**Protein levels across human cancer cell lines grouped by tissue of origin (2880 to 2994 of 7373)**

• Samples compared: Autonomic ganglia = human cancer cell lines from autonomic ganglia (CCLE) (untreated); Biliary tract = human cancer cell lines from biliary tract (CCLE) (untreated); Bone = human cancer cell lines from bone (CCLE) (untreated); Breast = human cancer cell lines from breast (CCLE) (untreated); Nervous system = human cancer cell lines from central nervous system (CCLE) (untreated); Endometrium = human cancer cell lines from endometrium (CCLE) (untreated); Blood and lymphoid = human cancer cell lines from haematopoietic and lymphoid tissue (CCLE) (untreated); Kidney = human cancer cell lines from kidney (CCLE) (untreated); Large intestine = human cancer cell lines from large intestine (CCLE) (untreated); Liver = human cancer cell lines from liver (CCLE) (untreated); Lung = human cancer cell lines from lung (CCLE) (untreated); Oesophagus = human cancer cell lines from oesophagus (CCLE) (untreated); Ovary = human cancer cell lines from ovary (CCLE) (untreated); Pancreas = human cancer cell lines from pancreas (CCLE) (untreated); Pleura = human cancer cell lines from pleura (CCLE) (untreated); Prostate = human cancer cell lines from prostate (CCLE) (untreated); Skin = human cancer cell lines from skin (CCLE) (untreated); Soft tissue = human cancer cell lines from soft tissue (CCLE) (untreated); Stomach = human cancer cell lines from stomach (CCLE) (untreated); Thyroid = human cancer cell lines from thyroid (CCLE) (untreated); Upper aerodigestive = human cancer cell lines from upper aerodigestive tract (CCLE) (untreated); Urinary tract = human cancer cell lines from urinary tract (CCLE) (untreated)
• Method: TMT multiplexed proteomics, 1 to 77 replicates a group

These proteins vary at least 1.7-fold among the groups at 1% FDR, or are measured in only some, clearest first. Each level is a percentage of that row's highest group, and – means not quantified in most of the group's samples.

| gene | description | Autonomic ganglia | Biliary tract | Bone | Breast | Nervous system | Endometrium | Blood and lymphoid | Kidney | Large intestine | Liver | Lung | Oesophagus | Ovary | Pancreas | Pleura | Prostate | Skin | Soft tissue | Stomach | Thyroid | Upper aerodigestive | Urinary tract |
| --- | --- | --- | --- | --- | --- | --- | --- | --- | --- | --- | --- | --- | --- | --- | --- | --- | --- | --- | --- | --- | --- | --- | --- |
| PFKFB3 | 6-phosphofructo-2-kinase/fructose-2,6-bisphosphatase 3 | 20 | 100 | 22 | 32 | 31 | 29 | 36 | 49 | 40 | 27 | 33 | 24 | 29 | 30 | 27 | 29 | 38 | 28 | 45 | 37 | 29 | 22 |
| HDAC4 | Histone deacetylase 4 | 83 | 39 | 79 | 62 | 63 | 64 | 100 | 69 | 75 | 54 | 69 | 65 | 55 | 64 | 57 | 51 | 80 | 76 | 72 | 26 | 52 | 52 |
| ATP2B1 | Plasma membrane calcium-transporting ATPase 1 | 46 | 100 | 44 | 63 | 93 | 71 | 38 | 60 | 47 | 79 | 67 | 61 | 74 | 63 | 71 | 83 | 64 | 78 | 63 | 83 | 75 | 73 |
| VPS45 | Vacuolar protein sorting-associated protein 45 | 54 | 83 | 49 | 70 | 100 | 63 | 40 | 64 | 59 | 59 | 61 | 66 | 69 | 72 | 69 | 45 | 68 | 75 | 64 | 80 | 76 | 66 |
| CCDC43 | Coiled-coil domain-containing protein 43 | 66 | 44 | 50 | 50 | 41 | 52 | 100 | 60 | 60 | 50 | 55 | 50 | 42 | 45 | 45 | 44 | 77 | 53 | 58 | 41 | 34 | 54 |
| RGS20 | Regulator of G-protein signaling 20 | – | – | 19 | – | 27 | 15 | 17 | – | – | – | – | – | 25 | – | 100 | 17 | 23 | 40 | – | 65 | 45 | 28 |
| ATP6V0D1 | V-type proton ATPase subunit d 1 | 59 | 79 | 75 | 71 | 98 | 59 | 40 | 81 | 61 | 58 | 61 | 52 | 64 | 79 | 100 | 68 | 93 | 67 | 59 | 59 | 76 | 60 |
| PCSK9 | Proprotein convertase subtilisin/kexin type 9 | – | – | – | 21 | – | 31 | – | 15 | – | – | 16 | 61 | – | 21 | – | – | 15 | 13 | 100 | – | 99 | 13 |
| C3 | Complement C3 | 11 | 20 | 12 | 16 | 26 | 13 | 14 | 21 | 13 | 35 | 14 | 14 | 19 | 20 | 25 | 13 | 14 | 14 | 19 | 26 | 100 | 16 |
| HNMT | Histamine N-methyltransferase | 10 | – | 27 | 21 | 33 | 37 | 10 | 19 | 87 | 100 | 13 | 10 | 11 | 36 | 5 | 20 | 22 | 19 | 64 | 41 | 8 | 21 |
| DHCR7 | 7-dehydrocholesterol reductase | 36 | 100 | 24 | 40 | 33 | 31 | 18 | 21 | 31 | 39 | 31 | 41 | 45 | 31 | 42 | 37 | 24 | 31 | 26 | 20 | 59 | 33 |
| CBX8 | Chromobox protein homolog 8 | 100 | 31 | 92 | 41 | 31 | 54 | 40 | 23 | 43 | 49 | 44 | 40 | 35 | 36 | 27 | 54 | 45 | 36 | 45 | 21 | 33 | 30 |
| FXN | Frataxin, mitochondrial | 40 | 47 | 51 | 36 | 32 | 59 | 100 | 34 | 72 | 52 | 49 | 49 | 52 | 50 | 42 | 83 | 40 | 50 | 50 | 43 | 58 | 58 |
| GNG2 | Guanine nucleotide-binding protein subunit gamma | 100 | – | 44 | 20 | 57 | 23 | 64 | 34 | 20 | – | 28 | 16 | – | 24 | 29 | 25 | 63 | 28 | 15 | 58 | – | 25 |
| UBQLN4 | Ubiquilin-4 | 74 | 50 | 72 | 67 | 46 | 66 | 100 | 46 | 61 | 66 | 63 | 72 | 69 | 54 | 39 | 90 | 59 | 69 | 61 | 41 | 49 | 68 |
| SYNGR1 | Synaptogyrin-1 | – | – | 84 | 82 | – | 45 | 35 | 37 | 22 | 41 | 43 | 40 | 62 | 30 | 70 | – | 100 | 52 | 29 | – | 25 | 48 |
| EPOP | Elongin BC and Polycomb repressive complex 2-associated protein | – | – | 19 | – | 16 | – | 100 | – | – | – | – | – | – | 27 | 35 | 41 | – | 25 | 43 | 10 | 25 | – |
| TBC1D13 | TBC1 domain family member 13 | 66 | 29 | 32 | 39 | 57 | 41 | 71 | 58 | 38 | 62 | 46 | 28 | 39 | 41 | 74 | 41 | 59 | 54 | 29 | 100 | 32 | 35 |
| ZNF219 | Zinc finger protein 219 | 100 | 35 | 81 | 40 | 20 | 60 | 44 | 28 | 35 | 44 | 43 | 33 | 45 | 22 | 23 | 46 | 30 | 46 | 44 | 6 | 56 | 43 |
| MFSD1 | Lysosomal dipeptide transporter MFSD1 | 48 | 84 | 35 | 59 | 82 | 41 | 47 | 83 | 59 | 48 | 57 | 43 | 62 | 71 | 100 | 51 | 93 | 27 | 54 | 82 | 64 | 67 |
| LRPAP1 | Alpha-2-macroglobulin receptor-associated protein | 100 | 16 | 33 | 23 | 37 | 27 | 17 | 25 | 20 | 32 | 24 | 24 | 31 | 27 | 22 | 27 | 36 | 31 | 28 | 18 | 27 | 49 |
| B2M | Beta-2-microglobulin | 45 | 23 | 82 | 48 | 94 | 23 | 59 | 71 | 43 | 26 | 45 | 40 | 30 | 76 | 44 | 23 | 44 | 18 | 61 | 48 | 88 | 100 |
| ACBD5 | Acyl-CoA-binding domain-containing protein 5 | 48 | 100 | 26 | 43 | 39 | 52 | 26 | 82 | 50 | 46 | 45 | 40 | 39 | 49 | 27 | 62 | 40 | 37 | 53 | 28 | 40 | 37 |
| AP2A1 | AP-2 complex subunit alpha-1 | 37 | 89 | 33 | 55 | 80 | 39 | 37 | 68 | 36 | 48 | 45 | 45 | 56 | 51 | 63 | 41 | 51 | 55 | 48 | 100 | 51 | 48 |
| AMACR | Alpha-methylacyl-CoA racemase | 29 | 100 | 34 | 36 | 35 | 39 | 23 | 56 | 57 | 49 | 41 | 39 | 31 | 43 | 44 | 77 | 41 | 31 | 37 | 26 | 35 | 22 |
| HNRNPLL | Heterogeneous nuclear ribonucleoprotein L-like | 73 | 100 | 81 | 57 | 68 | 74 | 52 | 36 | 66 | 61 | 69 | 60 | 58 | 65 | 93 | 68 | 63 | 83 | 57 | 61 | 64 | 53 |
| MBNL2 | Muscleblind-like protein 2 | – | – | 28 | – | 38 | 39 | 22 | 54 | 67 | 36 | 40 | 51 | 58 | 68 | 51 | 29 | 50 | 34 | 100 | 28 | 47 | 49 |
| LGALS2 | Galectin-2 | – | – | – | – | – | – | – | 100 | – | – | – | – | – | – | 14 | – | – | – | – | 11 | – | – |
| GSE1 | Genetic suppressor element 1 | 80 | 87 | 92 | 100 | 59 | 71 | 98 | 64 | 76 | 74 | 86 | 89 | 69 | 75 | 34 | 77 | 46 | 80 | 74 | 29 | 76 | 85 |
| AKR7A2 | Aflatoxin B1 aldehyde reductase member 2 | 43 | 65 | 61 | 63 | 56 | 62 | 100 | 64 | 76 | 48 | 59 | 47 | 45 | 55 | 65 | 58 | 71 | 72 | 69 | 56 | 50 | 51 |
| PHACTR2 | Phosphatase and actin regulator | – | 37 | 58 | 59 | 60 | 79 | 93 | 66 | 95 | 56 | 54 | 52 | 58 | 50 | 47 | 44 | 37 | 52 | 100 | 26 | 44 | 56 |
| RIOX1 | Ribosomal oxygenase 1 | 51 | 100 | 81 | 50 | 26 | 34 | 42 | 35 | 43 | 44 | 54 | 59 | 61 | 49 | 45 | 43 | 54 | 46 | 53 | 44 | 69 | 44 |
| NRBF2 | Nuclear receptor-binding factor 2 | 62 | 35 | 62 | 57 | 51 | 54 | 100 | 70 | 61 | 51 | 53 | 63 | 54 | 52 | 54 | 51 | 61 | 49 | 62 | 43 | 55 | 48 |
| TIMM50 | Mitochondrial import inner membrane translocase subunit TIM50 | 78 | 94 | 61 | 59 | 66 | 80 | 44 | 55 | 57 | 74 | 72 | 67 | 79 | 62 | 59 | 51 | 100 | 68 | 49 | 65 | 63 | 57 |
| RNF157 | E3 ubiquitin ligase RNF157 | 100 | – | 63 | – | 96 | 90 | 34 | 52 | 57 | 68 | – | 65 | 48 | 65 | 54 | – | – | 88 | 63 | 60 | – | – |
| DPH2 | 2-(3-amino-3-carboxypropyl)histidine synthase subunit 2 | 48 | 29 | 58 | 46 | 41 | 45 | 100 | 53 | 57 | 50 | 52 | 58 | 40 | 36 | 47 | 56 | 54 | 50 | 58 | 44 | 39 | 45 |
| ZDHHC7 | Palmitoyltransferase ZDHHC7 | – | – | 22 | – | – | – | – | – | – | 31 | – | – | – | – | 100 | – | – | – | – | 40 | 38 | – |
| SEC24A | Protein transport protein Sec24A | 27 | 41 | 32 | 55 | 68 | 40 | 52 | 86 | 50 | 51 | 49 | 34 | 47 | 37 | 55 | 50 | 63 | 63 | 59 | 100 | 36 | 36 |
| PGD | 6-phosphogluconate dehydrogenase, decarboxylating | 34 | 44 | 47 | 78 | 59 | 43 | 100 | 97 | 56 | 67 | 71 | 51 | 49 | 50 | 59 | 51 | 47 | 71 | 52 | 48 | 34 | 34 |
| UBA1 | Ubiquitin-like modifier-activating enzyme 1 | 44 | 40 | 67 | 72 | 56 | 63 | 100 | 69 | 77 | 57 | 58 | 46 | 56 | 53 | 52 | 59 | 74 | 68 | 76 | 80 | 41 | 47 |
| ISOC1 | Isochorismatase domain-containing protein 1 | 100 | 33 | 24 | 39 | 26 | 34 | 39 | 32 | 45 | 31 | 33 | 23 | 30 | 29 | 32 | 37 | 22 | 24 | 42 | 35 | 21 | 34 |
| KCTD1 |  | 33 | 22 | 28 | 38 | 34 | 56 | 17 | 31 | 28 | 27 | 26 | 55 | 100 | 32 | 22 | 30 | 27 | 28 | 26 | 29 | – | 31 |
| BACC1 | BPTF-associated chromatin complex component 1 | 37 | 34 | 88 | 51 | 33 | 62 | 100 | 46 | 63 | 62 | 53 | 48 | 50 | 52 | 37 | 54 | 34 | 50 | 50 | 29 | 76 | 43 |
| PROS1 | Vitamin K-dependent protein S | 74 | 83 | 39 | 22 | 53 | 26 | 21 | 26 | 28 | 61 | 33 | 25 | 29 | 32 | 51 | 48 | 79 | 30 | 27 | 100 | 28 | 23 |
| MAP4K3 | Mitogen-activated protein kinase kinase kinase kinase 3 | 22 | 42 | 27 | 31 | 35 | 36 | 22 | 41 | 34 | 40 | 33 | 34 | 35 | 38 | 100 | 35 | 36 | 39 | 38 | 51 | 35 | 30 |
| TACC2 | Transforming acidic coiled-coil-containing protein 2 | 47 | 59 | 27 | 49 | 33 | 43 | 28 | 46 | 71 | 66 | 51 | 57 | 55 | 48 | 61 | 100 | 41 | 60 | 74 | 38 | 60 | 46 |
| HIKESHI | Protein Hikeshi | 49 | 25 | 52 | 54 | 41 | 46 | 100 | 55 | 60 | 51 | 58 | 54 | 67 | 47 | 60 | 47 | 61 | 68 | 56 | 55 | 35 | 52 |
| MRPL24 | Large ribosomal subunit protein uL24m | 100 | 63 | 67 | 60 | 64 | 83 | 42 | 59 | 66 | 71 | 68 | 77 | 71 | 71 | 85 | 62 | 68 | 81 | 59 | 81 | 76 | 60 |
| SULT1A3 |  | 11 | 100 | 12 | 28 | 13 | 15 | 13 | 58 | 39 | 42 | 18 | 16 | 28 | 23 | 15 | 16 | 12 | 13 | 34 | 21 | 22 | 11 |
| B4GALT4 | Beta-1,4-galactosyltransferase 4 | – | 100 | 22 | 22 | 30 | 21 | 13 | 25 | 24 | 25 | 21 | 29 | 27 | 26 | 27 | 28 | 19 | 29 | 34 | 22 | 40 | 36 |
| PLSCR1 | Phospholipid scramblase 1 | 17 | 72 | 63 | 42 | 55 | 30 | 33 | 62 | 50 | 38 | 44 | 100 | 67 | 75 | 55 | 38 | 66 | 30 | 46 | 73 | 93 | 81 |
| TTC39A | Tetratricopeptide repeat protein 39A | – | – | – | 100 | – | – | – | – | 43 | – | – | – | – | – | – | – | – | – | – | – | 13 | 18 |
| NMNAT3 | Nicotinamide/nicotinic acid mononucleotide adenylyltransferase 3 | 11 | 38 | 38 | 26 | 20 | 32 | 19 | 30 | 100 | 49 | 25 | 42 | 30 | 31 | 19 | 65 | 19 | 8 | 53 | 18 | 41 | 17 |
| TBX2 | T-box transcription factor TBX2 | 100 | – | – | – | – | – | – | – | – | – | – | – | 11 | – | – | – | 20 | 77 | – | – | – | – |
| SAP18 | Histone deacetylase complex subunit SAP18 | 81 | 50 | 100 | 58 | 46 | 76 | 88 | 41 | 59 | 55 | 62 | 76 | 57 | 64 | 37 | 69 | 49 | 52 | 54 | 32 | 71 | 78 |
| OAS2 | 2'-5'-oligoadenylate synthase 2 | 15 | 11 | 9 | 20 | 16 | 11 | 21 | 20 | 16 | 15 | 15 | 18 | 17 | 41 | 27 | 22 | 20 | 16 | 13 | 16 | 100 | 26 |
| CRTC1 | CREB-regulated transcription coactivator 1 | 46 | 20 | 54 | 58 | 46 | 43 | 100 | 39 | 54 | 53 | 45 | 40 | 54 | 29 | 37 | 68 | 57 | 45 | 56 | 54 | 25 | 52 |
| MGAT1 | Alpha-1,3-mannosyl-glycoprotein 2-beta-N-acetylglucosaminyltransferase | 32 | 32 | 27 | 50 | 71 | 33 | 32 | 53 | 38 | 73 | 40 | 48 | 49 | 47 | 67 | 42 | 50 | 50 | 42 | 84 | 100 | 51 |
| RIPOR1 | Rho family-interacting cell polarization regulator 1 | 43 | 27 | 29 | 27 | 41 | 23 | 24 | 76 | 22 | 25 | 30 | 26 | 24 | 28 | 100 | 32 | 34 | 29 | 37 | 41 | 27 | 35 |
| SELENON | Selenoprotein N | 72 | 62 | 71 | 48 | 75 | 68 | 39 | 43 | 44 | 47 | 55 | 58 | 57 | 60 | 81 | 60 | 95 | 100 | 53 | 70 | 61 | 81 |
| EMD | Emerin | 60 | 87 | 100 | 56 | 95 | 48 | 35 | 54 | 57 | 44 | 59 | 55 | 56 | 58 | 59 | 69 | 49 | 53 | 58 | 57 | 66 | 67 |
| HSPA14 | Heat shock 70 kDa protein 14 | 81 | 46 | 64 | 65 | 50 | 63 | 100 | 65 | 75 | 59 | 63 | 62 | 52 | 54 | 54 | 55 | 56 | 64 | 52 | 60 | 41 | 47 |
| TNKS1BP1 | 182 kDa tankyrase-1-binding protein | 74 | 48 | 55 | 100 | 63 | 57 | 41 | 78 | 53 | 57 | 56 | 93 | 76 | 78 | 56 | 69 | 46 | 61 | 82 | 70 | 80 | 71 |
| LNPK | Endoplasmic reticulum junction formation protein lunapark | 55 | 100 | 59 | 62 | 87 | 48 | 35 | 54 | 43 | 49 | 48 | 43 | 51 | 50 | 44 | 49 | 62 | 42 | 44 | 65 | 56 | 44 |
| DGCR2 | Integral membrane protein DGCR2/IDD | 40 | 59 | 56 | 56 | 54 | 85 | 35 | 50 | 63 | 52 | 50 | 100 | 62 | 69 | 43 | 90 | 47 | 65 | 61 | 32 | 92 | 50 |
| MTRR | Methionine synthase reductase | 30 | 34 | 30 | 44 | 36 | 42 | 75 | 82 | 42 | 46 | 45 | 34 | 41 | 35 | 100 | 76 | 72 | 47 | 48 | 63 | 39 | 44 |
| MLEC | Malectin | 54 | 100 | 51 | 47 | 65 | 66 | 33 | 61 | 72 | 60 | 48 | 42 | 52 | 55 | 54 | 64 | 61 | 64 | 64 | 59 | 52 | 62 |
| SLC30A7 | Zinc transporter 7 | 43 | – | 53 | 60 | 93 | 61 | 33 | 55 | 50 | 61 | 58 | 60 | 63 | 63 | 52 | 40 | 58 | 56 | 61 | 100 | 71 | 49 |
| BEND5 | BEN domain-containing protein 5 | – | – | 100 | 11 | – | – | – | 17 | 14 | – | 18 | 17 | 7 | – | 10 | 9 | 13 | 6 | 11 | 12 | 37 | – |
| CDK2AP1 | Cyclin-dependent kinase 2-associated protein 1 | 100 | 64 | 96 | 47 | 39 | 66 | 70 | 29 | 47 | 40 | 50 | 68 | 45 | 43 | 23 | 51 | 55 | 48 | 44 | 29 | 54 | 64 |
| RBM8A | RNA-binding protein 8A | 91 | 51 | 79 | 64 | 51 | 77 | 100 | 56 | 69 | 59 | 66 | 72 | 64 | 64 | 40 | 68 | 55 | 53 | 62 | 50 | 62 | 64 |
| EARS2 | Nondiscriminating glutamyl-tRNA synthetase EARS2, mitochondrial | 55 | 100 | 52 | 45 | 43 | 56 | 28 | 44 | 45 | 54 | 43 | 44 | 47 | 53 | 52 | 50 | 53 | 66 | 40 | 41 | 53 | 43 |
| VPS13C | Intermembrane lipid transfer protein VPS13C | 40 | 82 | 36 | 72 | 93 | 49 | 88 | 100 | 76 | 60 | 64 | 43 | 66 | 66 | 69 | 45 | 79 | 55 | 79 | 89 | 52 | 56 |
| LPCAT1 | Lysophosphatidylcholine acyltransferase 1 | 20 | 100 | 23 | 32 | 27 | 37 | 19 | 40 | 20 | 21 | 29 | 24 | 25 | 23 | 27 | 27 | 21 | 23 | 27 | 27 | 25 | 22 |
| CEMIP | Cell migration-inducing and hyaluronan-binding protein | 14 | – | 16 | 19 | 19 | 19 | 17 | 16 | 59 | 24 | 23 | 21 | 22 | 27 | 47 | 27 | 38 | 14 | 100 | – | 28 | – |
| ACIN1 | Apoptotic chromatin condensation inducer in the nucleus | 52 | 43 | 100 | 61 | 49 | 88 | 90 | 46 | 63 | 55 | 62 | 72 | 63 | 63 | 44 | 77 | 51 | 57 | 60 | 37 | 71 | 69 |
| ADCY6 | Adenylate cyclase type 6 | 67 | 68 | 47 | 57 | 75 | 70 | 21 | 89 | 58 | – | 60 | 59 | 100 | 58 | 54 | 36 | 56 | 58 | – | 55 | 47 | 64 |
| SIL1 | Nucleotide exchange factor SIL1 | 61 | 64 | 68 | 66 | 79 | 86 | 37 | 78 | 47 | 65 | 60 | 66 | 80 | 66 | 71 | 53 | 67 | 100 | 64 | 53 | 70 | 71 |
| HLA-DQB1 | HLA class II histocompatibility antigen, DQ beta 1 chain | 17 | – | 37 | – | 48 | 33 | 100 | – | – | – | – | – | – | 28 | 3 | 42 | – | 25 | – | 25 | – | 34 |
| PTPRG | Receptor-type tyrosine-protein phosphatase gamma | 77 | 100 | 88 | 36 | 76 | 72 | 21 | 54 | 56 | 55 | 41 | 47 | 88 | 20 | 48 | 27 | 61 | 32 | 34 | 75 | 35 | 53 |
| SORBS1 | Sorbin and SH3 domain-containing protein 1 | 13 | 30 | 17 | 34 | 62 | 74 | 31 | 64 | 100 | 80 | 45 | 33 | 92 | 34 | 22 | 55 | 84 | 39 | 52 | 28 | 37 | 40 |
| RNF146 | E3 ubiquitin-protein ligase RNF146 | 42 | 18 | 49 | 56 | 47 | 50 | 100 | 58 | 62 | 45 | 47 | 48 | 34 | 45 | 44 | 46 | 47 | 51 | 48 | 41 | 40 | 46 |
| CTDSPL | CTD small phosphatase-like protein | – | 43 | 63 | – | 42 | 98 | 34 | – | 73 | 51 | 50 | 90 | 67 | 69 | 46 | 100 | 52 | 52 | 88 | 56 | 71 | 59 |
| POR | NADPH--cytochrome P450 reductase | 43 | 78 | 65 | 72 | 87 | 86 | 36 | 96 | 68 | 100 | 62 | 67 | 75 | 68 | 43 | 43 | 61 | 77 | 86 | 65 | 64 | 61 |
| IFITM3 | Interferon-induced transmembrane protein 3 | – | 26 | 11 | 33 | 40 | 18 | 15 | 23 | 32 | 31 | 24 | 29 | 47 | 71 | 100 | 14 | 24 | 21 | 38 | 25 | 58 | 51 |
| ARMCX4 | Armadillo repeat-containing X-linked protein 4 | 27 | – | 100 | – | – | – | – | – | – | – | – | – | – | – | – | – | – | 36 | – | 11 | – | – |
| JAM2 | Junctional adhesion molecule B | 35 | – | – | – | – | – | – | – | – | – | – | – | – | – | 10 | – | – | 100 | – | – | – | – |
| GIGYF1 | GRB10-interacting GYF protein 1 | 49 | 34 | 52 | 61 | 55 | 44 | 100 | 51 | 75 | 60 | 57 | 49 | 46 | 62 | 66 | 62 | 70 | 61 | 66 | 44 | 46 | 58 |
| YOD1 | Ubiquitin thioesterase OTU1 | 44 | 47 | 47 | 36 | 22 | 34 | 78 | 46 | 40 | 39 | 38 | 36 | 28 | 33 | 33 | 100 | 41 | 29 | 36 | 33 | 30 | 36 |
| RPS21 | Small ribosomal subunit protein eS21 | 54 | 48 | 55 | 61 | 61 | 58 | 100 | 63 | 76 | 64 | 64 | 67 | 62 | 61 | 62 | 76 | 67 | 57 | 66 | 59 | 59 | 63 |
| SMAD2 | Mothers against decapentaplegic homolog 2 | 69 | 55 | 62 | 63 | 54 | 51 | 100 | 53 | 58 | 53 | 63 | 39 | 40 | 45 | 80 | 68 | 63 | 56 | 46 | 79 | 36 | 65 |
| DCP1A | mRNA-decapping enzyme 1A | 51 | 49 | 69 | 53 | 53 | 74 | 100 | 48 | 73 | 70 | 58 | 59 | 57 | 56 | 41 | 71 | 62 | 56 | 68 | 40 | 42 | 63 |
| ATF7 | Cyclic AMP-dependent transcription factor ATF-7 | 55 | 26 | 100 | 45 | 31 | 47 | 76 | 40 | 40 | 40 | 44 | 42 | 46 | 45 | 30 | 68 | 38 | 48 | 45 | 21 | 59 | 54 |
| SLITRK5 | SLIT and NTRK-like protein 5 | 100 | 11 | – | 36 | – | – | – | – | 8 | – | 45 | 17 | 16 | – | 24 | – | – | – | – | – | 9 | – |
| TBCE | Tubulin-specific chaperone E | 92 | 68 | 70 | 72 | 56 | 53 | 100 | 90 | 53 | 79 | 70 | 50 | 53 | 58 | 70 | 55 | 64 | 73 | 47 | 64 | 37 | 47 |
| RTN3 | Reticulon-3 | 50 | 40 | 100 | 51 | 47 | 60 | 33 | 40 | 39 | 49 | 45 | 41 | 51 | 50 | 49 | 57 | 33 | 57 | 44 | 44 | 55 | 54 |
| MTM1 | Myotubularin | 32 | 47 | 50 | 87 | 69 | 48 | 86 | 78 | 76 | 70 | 58 | 48 | 54 | 56 | 65 | 53 | 69 | 40 | 81 | 100 | 64 | 43 |
| ENDOD1 | Endonuclease domain-containing 1 protein | 28 | 100 | 23 | 42 | 66 | 40 | 29 | 33 | 58 | 35 | 38 | 35 | 45 | 54 | 28 | 60 | 66 | 28 | 50 | 44 | 74 | 47 |
| EIPR1 | EARP and GARP complex-interacting protein 1 | 70 | 54 | 61 | 63 | 57 | 57 | 100 | 64 | 78 | 64 | 64 | 53 | 61 | 58 | 62 | 61 | 65 | 52 | 80 | 46 | 55 | 52 |
| CDK5 | Cyclin-dependent kinase 5 | 95 | 61 | 59 | 59 | 70 | 63 | 81 | 87 | 70 | 55 | 62 | 43 | 54 | 61 | 49 | 87 | 100 | 52 | 63 | 54 | 37 | 47 |
| FAM120C | Constitutive coactivator of PPAR-gamma-like protein 2 | 36 | 37 | 32 | 42 | 81 | 27 | 29 | 43 | 24 | 32 | 40 | 28 | 47 | 32 | 27 | 46 | 45 | 32 | 44 | 100 | 32 | 39 |
| KMO | Kynurenine 3-monooxygenase | – | – | 100 | 20 | – | 11 | 13 | 64 | – | – | – | 16 | 11 | – | 15 | – | 12 | 13 | – | – | 33 | 12 |
| RAB11A | Ras-related protein Rab-11A | 41 | 55 | 57 | 56 | 54 | 50 | 30 | 56 | 54 | 46 | 51 | 60 | 80 | 69 | 100 | 51 | 53 | 53 | 51 | 55 | 82 | 58 |
| LMNB1 | Lamin-B1 | 66 | 54 | 84 | 63 | 46 | 100 | 53 | 43 | 47 | 62 | 59 | 61 | 71 | 61 | 33 | 63 | 44 | 61 | 50 | 49 | 61 | 73 |
| PIPOX | Peroxisomal sarcosine oxidase | – | – | 17 | – | – | – | – | 13 | – | 15 | – | – | – | – | 11 | – | – | 100 | – | – | – | – |
| GNAI3 | Guanine nucleotide-binding protein G(i) subunit alpha-3 | 51 | 94 | 55 | 57 | 77 | 59 | 34 | 70 | 46 | 51 | 46 | 61 | 58 | 54 | 45 | 32 | 47 | 47 | 57 | 100 | 71 | 56 |
| PPM1H | Protein phosphatase 1H | 20 | 86 | 24 | 59 | 17 | 30 | 56 | 61 | 63 | 60 | 42 | 37 | 38 | 32 | 44 | 100 | 46 | 38 | 69 | 19 | 27 | 30 |
| PRDX3 | Thioredoxin-dependent peroxide reductase, mitochondrial | 52 | 100 | 45 | 34 | 33 | 56 | 50 | 52 | 49 | 60 | 51 | 46 | 53 | 52 | 28 | 81 | 42 | 44 | 36 | 22 | 40 | 43 |
| HEXB | Beta-hexosaminidase subunit beta | 50 | 86 | 46 | 46 | 99 | 83 | 38 | 54 | 72 | 60 | 51 | 48 | 44 | 73 | 64 | 43 | 100 | 40 | 67 | 70 | 52 | 57 |
| VWA1 | von Willebrand factor A domain-containing protein 1 | – | – | 47 | 63 | 43 | 86 | 24 | 53 | 32 | 94 | 45 | 86 | 54 | 77 | 23 | 100 | 44 | 79 | 36 | 46 | 73 | 42 |
| RBBP7 | Histone-binding protein RBBP7 | 55 | 64 | 82 | 65 | 52 | 76 | 100 | 40 | 61 | 62 | 63 | 70 | 63 | 60 | 38 | 63 | 55 | 61 | 55 | 44 | 65 | 67 |
| SEC24D | Protein transport protein Sec24D | 60 | 20 | 26 | 43 | 45 | 28 | 32 | 70 | 34 | 36 | 36 | 22 | 31 | 26 | 65 | 28 | 33 | 60 | 36 | 100 | 23 | 29 |
| ZNHIT1 | Zinc finger HIT domain-containing protein 1 | 84 | 55 | 67 | 66 | 45 | 47 | 100 | 48 | 63 | 63 | 57 | 63 | 60 | 66 | 35 | 50 | 59 | 43 | 71 | 31 | 67 | 61 |
| MAP1LC3B2 | Microtubule-associated protein 1 light chain 3 beta 2 | – | 19 | 25 | 31 | 100 | 39 | 27 | 42 | 29 | 31 | 51 | 26 | 31 | 45 | 75 | 30 | 40 | 33 | 35 | 65 | – | 26 |
| CPSF4 | Cleavage and polyadenylation specificity factor subunit 4 | 91 | 48 | 100 | 58 | 48 | 82 | 85 | 46 | 61 | 73 | 72 | 76 | 68 | 65 | 45 | 62 | 62 | 82 | 53 | 35 | 74 | 76 |